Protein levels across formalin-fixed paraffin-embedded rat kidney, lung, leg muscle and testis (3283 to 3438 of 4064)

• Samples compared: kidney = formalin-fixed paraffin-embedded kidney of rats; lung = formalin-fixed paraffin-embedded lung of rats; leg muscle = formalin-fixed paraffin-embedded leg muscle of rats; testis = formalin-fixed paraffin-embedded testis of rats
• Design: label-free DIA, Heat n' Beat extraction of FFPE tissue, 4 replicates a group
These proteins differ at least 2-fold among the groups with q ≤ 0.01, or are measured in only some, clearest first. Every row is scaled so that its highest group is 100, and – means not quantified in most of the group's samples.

Rho/Rac guanine nucleotide exchange factor 18 (Arhgef18) [A0A8I5ZLL3]: kidney = 78, lung = 100, leg muscle = –, testis = 33; Palmitoyltransferase ZDHHC5 (Zdhhc5) [Q2THW7]: kidney = 100, lung = 83, leg muscle = –, testis = 40; NudC domain containing 3 (Nudcd3) [A0A8I5Y9V8]: kidney = 40, lung = 65, leg muscle = 53, testis = 100; acylglycerol lipase (Abhd6) [A0A8L2R9X1]: kidney = 45, lung = –, leg muscle = –, testis = 100; Katanin p60 ATPase-containing subunit A-like 1 (Katnal1) [Q5XIK7]: kidney = –, lung = 28, leg muscle = –, testis = 100; Protein cereblon (Crbn) [Q56AP7]: kidney = 77, lung = 42, leg muscle = 100, testis = 96; Wdr82 [A0A096MJB3]: kidney = 66, lung = 88, leg muscle = 48, testis = 100; Long-chain-fatty-acid--CoA ligase (Acsl5) [A0A8I6AAN7]: kidney = 28, lung = 100, leg muscle = –, testis = –; Coronin (Coro1b) [A0A8I5ZSU6]: kidney = 69, lung = 100, leg muscle = 47, testis = 63; Ab2-073 (Rpl7-ps3) [Q7TP62]: kidney = 100, lung = 42, leg muscle = 60, testis = 68; Transmembrane protein 65 (Tmem65) [A0A8I6AVM0]: kidney = 32, lung = 48, leg muscle = 100, testis = –.
Pgd [A0A8I6A9T5]: kidney = 23, lung = 37, leg muscle = 100, testis = 34; Vacuolar protein sorting-associated protein 45 (Vps45) [O08700]: kidney = 97, lung = 100, leg muscle = 45, testis = 49; Acyl-CoA-binding domain-containing protein 4 (Acbd4) [Q6DGF9]: kidney = 75, lung = 28, leg muscle = 100, testis = –; Nucleolar protein 7 (Nol7) [D3ZAQ6]: kidney = 74, lung = 100, leg muscle = 36, testis = 32; vesicle-fusing ATPase (Vps4b) [A0A8I6GH80]: kidney = 80, lung = 100, leg muscle = 66, testis = 48; VPS39 subunit of HOPS complex (Vps39) [A0A0G2KA50]: kidney = 44, lung = 78, leg muscle = 100, testis = 71; RISC-loading complex subunit TARBP2 (Tarbp2) [Q3SWU0]: kidney = –, lung = 30, leg muscle = 38, testis = 100; Mlf1 [A0A8I6AES2]: kidney = –, lung = 40, leg muscle = 100, testis = 62; Peptidyl-prolyl cis-trans isomerase (Ppial4g) [M0RCZ9]: kidney = 100, lung = 65, leg muscle = 35, testis = 92; RNA helicase (Dhx15) [D3ZD97]: kidney = 67, lung = 63, leg muscle = 39, testis = 100; poly(ADP-ribose) glycohydrolase (Parg) [G3V8M8]: kidney = 56, lung = 37, leg muscle = –, testis = 100.
Protein MIX23 (Mix23) [D4A305]: kidney = 93, lung = 35, leg muscle = 100, testis = 74; LLGL scribble cell polarity complex component 2 (Llgl2) [A0A0G2JU05]: kidney = 58, lung = 100, leg muscle = –, testis = –; Indolethylamine N-methyltransferase (Inmt) [D3ZNJ5]: kidney = 100, lung = 53, leg muscle = –, testis = –; non-specific serine/threonine protein kinase (Cdc42bpg) [D3Z837]: kidney = 44, lung = 100, leg muscle = –, testis = –; Mitochondrial Rho GTPase 2 (Rhot2) [Q7TSA0]: kidney = 100, lung = 41, leg muscle = –, testis = 40; Phenylalanine--tRNA ligase, mitochondrial (Fars2) [Q6AYQ3]: kidney = 100, lung = –, leg muscle = –, testis = 40; Transmembrane protein 126A (Tmem126a) [Q5HZA9]: kidney = 85, lung = –, leg muscle = 100, testis = 50; High mobility group protein B1 (Hmgb1) [P63159]: kidney = 56, lung = 100, leg muscle = 45, testis = 38; U4/U6 small nuclear ribonucleoprotein Prp4 (Prpf4) [D4A7J8]: kidney = 52, lung = 56, leg muscle = 44, testis = 100; Mitogen-activated protein kinase 9 (Mapk9) [P49186]: kidney = 45, lung = 68, leg muscle = 41, testis = 100; Conserved oligomeric Golgi complex subunit 3 (Cog3) [A0A8I6ABS2]: kidney = 62, lung = 60, leg muscle = 45, testis = 100.
UPF0449 protein C19orf25 homolog (Q6AY72): kidney = 44, lung = 65, leg muscle = 100, testis = 99; DNA mismatch repair protein (Msh2) [B1WBQ7]: kidney = 40, lung = 53, leg muscle = 24, testis = 100; Vacuolar protein-sorting-associated protein 25 (Vps25) [P0C0A1]: kidney = 43, lung = 51, leg muscle = 100, testis = 30; Solute carrier family 2, facilitated glucose transporter member 1 (Slc2a1) [P11167]: kidney = 100, lung = 19, leg muscle = –, testis = 40; U2 snRNP-associated SURP domain containing (U2surp) [D4A4B4]: kidney = 47, lung = 55, leg muscle = –, testis = 100; NEDD8-conjugating enzyme UBE2F (Ube2f) [Q5U203]: kidney = –, lung = 35, leg muscle = –, testis = 100; Queuine tRNA-ribosyltransferase accessory subunit 2 (Qtrt2) [A0A1W2Q6P4]: kidney = 42, lung = 68, leg muscle = –, testis = 100; Tyrosine-protein phosphatase non-receptor type 1 (Ptpn1) [P20417]: kidney = 44, lung = 71, leg muscle = 44, testis = 100; Sphk2 [Q6AYB2]: kidney = 100, lung = 52, leg muscle = –, testis = 46; Cleavage and polyadenylation specific factor 1 (Cpsf1) [A0A0G2JYV2]: kidney = 47, lung = 47, leg muscle = 81, testis = 100; Sorting nexin 9 (Snx9) [A0A8I6A3C7]: kidney = 100, lung = 70, leg muscle = 54, testis = 31.
Dihydroorotate dehydrogenase (quinone), mitochondrial (Dhodh) [Q63707]: kidney = 100, lung = 34, leg muscle = –, testis = 44; Abracl [A0A8I6G8K6]: kidney = 48, lung = 85, leg muscle = 37, testis = 100; Zdhhc13 [A0A0G2K6A7]: kidney = 59, lung = 47, leg muscle = –, testis = 100; Cyclin-dependent kinase 7 (Cdk7) [P51952]: kidney = 30, lung = 54, leg muscle = –, testis = 100; Exportin-5 (Xpo5) [A0A8I6AKL8]: kidney = 49, lung = 69, leg muscle = –, testis = 100; NF-kappa-B essential modulator (Ikbkg) [Q6TMG5]: kidney = 70, lung = 66, leg muscle = 100, testis = 30; Annexin (Anxa13) [A0A8I6ARW1]: kidney = 100, lung = –, leg muscle = –, testis = 44; Cleavage and polyadenylation specificity factor subunit 4 (Cpsf4) [Q5FVR7]: kidney = 45, lung = 87, leg muscle = 47, testis = 100; Reticulon-4 (Rtn4) [Q9JK11]: kidney = 66, lung = 64, leg muscle = 100, testis = 44; Signal peptidase complex subunit 3 (Spcs3) [D3ZF12]: kidney = 48, lung = 83, leg muscle = 63, testis = 100; Bis(5'-nucleosyl)-tetraphosphatase [asymmetrical] (Nudt2) [Q6PEC0]: kidney = 77, lung = 62, leg muscle = 100, testis = 47.
WASH complex subunit 5 (Washc5) [F1M1B3]: kidney = 100, lung = 83, leg muscle = –, testis = 48; Delta(14)-sterol reductase LBR (Lbr) [A0A8I6AEP6]: kidney = 40, lung = 100, leg muscle = 55, testis = 61; Zinc finger protein 706 (Zfp706) [A0A0G2K1A1]: kidney = 50, lung = 37, leg muscle = 100, testis = 44; Multidrug resistance-associated protein 1 (Abcc1) [Q8CG09]: kidney = 24, lung = 100, leg muscle = –, testis = –; Transmembrane 9 superfamily member 4 (Tm9sf4) [Q4KLL4]: kidney = 100, lung = 74, leg muscle = 42, testis = 72; small monomeric GTPase (Rab5a) [A0A8I5ZS76]: kidney = 88, lung = 100, leg muscle = 59, testis = 46; EH domain-containing protein 3 (Ehd3) [Q8R491]: kidney = 65, lung = 100, leg muscle = 64, testis = 48; PDZ and LIM domain 4 (Pdlim4) [A0A8I6GEQ8]: kidney = 69, lung = 43, leg muscle = 100, testis = 45; Activating signal cointegrator 1 complex subunit 1 (Ascc1) [A0A8I5ZMZ0]: kidney = 28, lung = 100, leg muscle = –, testis = 27; Histone H2B type 1-A (H2bc1) [Q00729]: kidney = 54, lung = 100, leg muscle = 40, testis = 64; Optineurin (Optn) [Q8R5M4]: kidney = 38, lung = 48, leg muscle = 100, testis = 50.
Dynamin-1-like protein (Dnm1l) [A0A8L2Q0G8]: kidney = 73, lung = 50, leg muscle = 100, testis = 77; Sirtuin 3 (Sirt3) [A0A8I5XWT5]: kidney = 100, lung = –, leg muscle = 46, testis = 24; AP-1 complex subunit mu-1 (Ap1m1) [Q32Q06]: kidney = 98, lung = 87, leg muscle = 45, testis = 100; hyaluronoglucosaminidase (Cemip2) [A0A0G2JZA7]: kidney = –, lung = 100, leg muscle = –, testis = 41; COMM domain-containing protein 5 (Commd5) [Q9ERR2]: kidney = 74, lung = 55, leg muscle = 100, testis = 22; Sorcin (Sri) [A0A8I5ZTT7]: kidney = 73, lung = 100, leg muscle = 38, testis = 69; Sh3glb2 [A0A0G2K9P4]: kidney = 70, lung = 100, leg muscle = 39, testis = 66; Adaptor protein, phosphotyrosine interacting with PH domain and leucine zipper 1 (Appl1) [D3ZWA8]: kidney = 72, lung = 100, leg muscle = 60, testis = 48; Tox4 [A0A0G2K6D4]: kidney = 42, lung = 83, leg muscle = –, testis = 100; Solute carrier family 12 member 4 (Slc12a4) [Q63632]: kidney = 100, lung = 26, leg muscle = –, testis = –; tRNA-dihydrouridine(47) synthase [NAD(P)(+)]-like (Dus3l) [Q3KRC5]: kidney = 43, lung = 52, leg muscle = –, testis = 100.
MIF4G domain-containing protein (Mif4gd) [Q6AXU7]: kidney = 49, lung = 100, leg muscle = 51, testis = 62; Retreg1 [A0A0G2K4L3]: kidney = 27, lung = 62, leg muscle = –, testis = 100; Ras-related protein Rab-34 (Rab34) [Q5U1Y1]: kidney = 100, lung = 48, leg muscle = –, testis = 40; Ubiquitin-like modifier-activating enzyme 6 (Uba6) [D4A8H3]: kidney = 69, lung = 77, leg muscle = 47, testis = 100; Amyloid beta precursor like protein 2 (Aplp2) [P15943]: kidney = 44, lung = 93, leg muscle = –, testis = 100; Small acidic protein (C1h11orf58) [A0A8I6AVK1]: kidney = 40, lung = 66, leg muscle = –, testis = 100; Dynamin-2 (Dnm2) [P39052]: kidney = 60, lung = 100, leg muscle = 46, testis = 71; Solute carrier family 11 member 2 (Slc11a2) [A0A140TAD8]: kidney = 45, lung = –, leg muscle = –, testis = 100; Structural maintenance of chromosomes protein 1A (Smc1a) [Q9Z1M9]: kidney = 59, lung = 100, leg muscle = 61, testis = 29; RNA helicase (Ddx43) [M0R9C6]: kidney = 19, lung = 100, leg muscle = –, testis = 38; Kinesin-like protein KIF27 (Kif27) [Q7M6Z5]: kidney = 57, lung = 28, leg muscle = –, testis = 100.
Kinesin family member 13B (Kif13b) [A0A0G2K8Z9]: kidney = 40, lung = 67, leg muscle = 100, testis = 45; Cyclin-dependent kinase 13 (Cdk13) [A0A8I6AEX0]: kidney = 36, lung = –, leg muscle = –, testis = 100; DNA replication licensing factor MCM3 (Mcm3) [D3ZFP4]: kidney = 29, lung = 56, leg muscle = 66, testis = 100; Golgin subfamily A member 2 (Golga2) [Q62839]: kidney = 49, lung = 58, leg muscle = 100, testis = 75; N-terminal kinase-like protein (Scyl1) [Q5M9F8]: kidney = 44, lung = 52, leg muscle = –, testis = 100; Cyclin-dependent kinase inhibitor 1B (Cdkn1b) [O08769]: kidney = 62, lung = 84, leg muscle = 100, testis = 41; Inactive hydroxysteroid dehydrogenase-like protein 1 (Hsdl1) [Q4V8B7]: kidney = 100, lung = 33, leg muscle = –, testis = 55; Glutamyl-tRNA(Gln) amidotransferase subunit C, mitochondrial (Gatc) [D3ZY68]: kidney = 100, lung = –, leg muscle = –, testis = 42; Phosphorylated adapter RNA export protein (Phax) [Q63068]: kidney = 48, lung = 84, leg muscle = –, testis = 100; Ubiquitin-associated protein 1 (Ubap1) [Q5XIS7]: kidney = 31, lung = 20, leg muscle = 100, testis = 35; Ubiquitin carboxyl-terminal hydrolase 19 (Usp19) [Q6J1Y9]: kidney = 37, lung = 45, leg muscle = 100, testis = 58.
Rho GTPase-activating protein 17 (Arhgap17) [D4AAV4]: kidney = 86, lung = 100, leg muscle = 53, testis = 37; Zinc finger protein 830 (Znf830) [Q3MHS2]: kidney = 43, lung = 100, leg muscle = –, testis = 66; Arsl [F7FE18]: kidney = 39, lung = 100, leg muscle = 79, testis = 74; Protein kintoun (Dnaaf2) [Q5FVL7]: kidney = –, lung = 30, leg muscle = 37, testis = 100; Mesencephalic astrocyte-derived neurotrophic factor (Manf) [P0C5H9]: kidney = 36, lung = 60, leg muscle = 51, testis = 100; Ubiquitin-associated domain-containing protein 1 (Ubac1) [Q5XIR9]: kidney = 47, lung = 51, leg muscle = 100, testis = 81; Ubiquitin-protein ligase E3A (Ube3a) [A0A8I5ZM14]: kidney = 55, lung = 49, leg muscle = 62, testis = 100; Smoothelin (Smtn) [A0A8I6AH70]: kidney = 47, lung = 84, leg muscle = 100, testis = 43; DEP domain-containing protein 7 (Depdc7) [Q4QR86]: kidney = 100, lung = –, leg muscle = –, testis = 44; Nuclear pore complex protein Nup54 (Nup54) [P70582]: kidney = 45, lung = 100, leg muscle = –, testis = 77; Solute carrier family 25 member 24 (Slc25a24) [F7EXY7]: kidney = 100, lung = 50, leg muscle = –, testis = –.
Acid ceramidase (Asah1) [Q6P7S1]: kidney = 81, lung = 100, leg muscle = 63, testis = 42; X-ray repair cross-complementing protein 5 (Xrcc5) [G3V817]: kidney = 100, lung = 40, leg muscle = –, testis = 33; Efemp2 [A0A0G2K2R5]: kidney = 48, lung = 82, leg muscle = 100, testis = 40; Engulfment and cell motility 2 (Elmo2) [A0A8I6G6K9]: kidney = 52, lung = 100, leg muscle = 48, testis = 41; Ube2g2 [A0A8I5Y9U8]: kidney = 54, lung = 43, leg muscle = 65, testis = 100; PDZ domain-containing protein GIPC1 (Gipc1) [Q9Z254]: kidney = 100, lung = 80, leg muscle = –, testis = 44; Swi5-dependent recombination DNA repair protein 1 homolog (Sfr1) [Q6TXG9]: kidney = 47, lung = 93, leg muscle = –, testis = 100; Ubiquitin carboxyl-terminal hydrolase 15 (Usp15) [Q9R085]: kidney = 65, lung = 63, leg muscle = 100, testis = 47; Translocase of inner mitochondrial membrane 17b (Timm17b) [A0A8J8XD91]: kidney = 100, lung = 40, leg muscle = –, testis = 48; RSA-14-44 [Q5XIM3]: kidney = –, lung = –, leg muscle = 100, testis = 38; receptor protein serine/threonine kinase (Bmpr2) [A0A8I6AM39]: kidney = 36, lung = 100, leg muscle = –, testis = –.
Glutamyl-tRNA(Gln) amidotransferase subunit A, mitochondrial (Qrsl1) [Q5FWT5]: kidney = 97, lung = 39, leg muscle = –, testis = 100; Inositol hexakisphosphate kinase 1 (Ip6k1) [Q9ESM0]: kidney = 43, lung = 30, leg muscle = –, testis = 100; Rab GTPase-binding effector protein 2 (Rabep2) [Q62835]: kidney = 60, lung = 71, leg muscle = 47, testis = 100; Tln2 [A0A0G2JUI0]: kidney = 100, lung = 64, leg muscle = 63, testis = 42; Ectonucleotide pyrophosphatase/phosphodiesterase family member 1 (Enpp1) [Q924C3]: kidney = 100, lung = 93, leg muscle = –, testis = 40; PITH domain-containing protein 1 (Pithd1) [A0A8I6AJ04]: kidney = 56, lung = 44, leg muscle = 74, testis = 100; Tbc1d2b [A0A8I5Y6N8]: kidney = 38, lung = 100, leg muscle = –, testis = –; Large ribosomal subunit protein uL22m (Mrpl22) [P0C2C0]: kidney = 100, lung = 49, leg muscle = 77, testis = 59; Dctn5 [A0A8I6A0T5]: kidney = 49, lung = 63, leg muscle = 42, testis = 100; Heterogeneous nuclear ribonucleoprotein A/B (Hnrnpab) [A0A8J8XXQ6]: kidney = 78, lung = 100, leg muscle = 45, testis = 96; Serine/arginine-rich splicing factor 6 (Srsf6) [G3V6S8]: kidney = 55, lung = 60, leg muscle = 27, testis = 100.
Decapping and exoribonuclease protein (Dxo) [Q6MG77]: kidney = 47, lung = 39, leg muscle = –, testis = 100; Regulator of microtubule dynamics protein 3 (Rmdn3) [Q66H15]: kidney = 100, lung = 45, leg muscle = –, testis = 69; Large ribosomal subunit protein bL32m (Mrpl32) [D4AEG6]: kidney = 100, lung = 45, leg muscle = –, testis = 49; DDB1- and CUL4-associated factor 8 (Dcaf8) [Q5U2M6]: kidney = 45, lung = 49, leg muscle = 83, testis = 100; Adenylyl cyclase-associated protein 1 (Cap1) [Q08163]: kidney = 61, lung = 100, leg muscle = 48, testis = 89; Anamorsin (Ciapin1) [Q5XID1]: kidney = 51, lung = 45, leg muscle = 42, testis = 100; A-kinase anchoring protein 4 (Akap4) [F1LMR8]: kidney = 24, lung = 100, leg muscle = –, testis = 60; Protein FAM234A (Fam234a) [Q5M7W6]: kidney = 100, lung = 62, leg muscle = 67, testis = 45; General transcription factor IIF subunit 2 (Gtf2f2) [Q01750]: kidney = 40, lung = 66, leg muscle = –, testis = 100; Pescadillo homolog (Pes1) [Q3B8N8]: kidney = 54, lung = 43, leg muscle = –, testis = 100; DNA replication licensing factor MCM2 (Mcm2) [D3ZP96]: kidney = 34, lung = 54, leg muscle = 100, testis = 80.
PML nuclear body scaffold (Pml) [A0A8I6GKM3]: kidney = 82, lung = 100, leg muscle = 45, testis = 30; FAS-associated death domain protein (Fadd) [Q8R2E7]: kidney = 78, lung = 100, leg muscle = –, testis = 42; Protein inhibitor of activated STAT, 2 (Pias2) [A0A8I6A470]: kidney = 49, lung = 68, leg muscle = –, testis = 100; COMM domain-containing protein 3 (Commd3) [Q6P9U3]: kidney = 92, lung = 100, leg muscle = 40, testis = 45; Adhesion G protein-coupled receptor L2 (Adgrl2) [O88923]: kidney = 35, lung = 100, leg muscle = –, testis = –; U2 small nuclear RNA auxiliary factor 1 (U2af1) [Q3KR55]: kidney = 58, lung = 84, leg muscle = 41, testis = 100; Pex11b [A0A8I5Y5E1]: kidney = 54, lung = 33, leg muscle = –, testis = 100; Tudor domain-containing protein 3 (Tdrd3) [A0A8I6A6B7]: kidney = 46, lung = –, leg muscle = –, testis = 100; Src substrate cortactin (Cttn) [D3ZGE6]: kidney = 80, lung = 100, leg muscle = 44, testis = 60; Proteasome activator complex subunit 4 (Psme4) [A0A0G2K9R9]: kidney = 23, lung = 23, leg muscle = 57, testis = 100; DNA-directed RNA polymerases I and III subunit RPAC2 (Polr1d) [A0A8I6AK96]: kidney = 35, lung = 37, leg muscle = –, testis = 100.
SAGA-associated factor 29 (Sgf29) [P0C606]: kidney = 28, lung = 64, leg muscle = –, testis = 100; Metastasis-associated protein MTA1 (Mta1) [Q62599]: kidney = 48, lung = 54, leg muscle = –, testis = 100.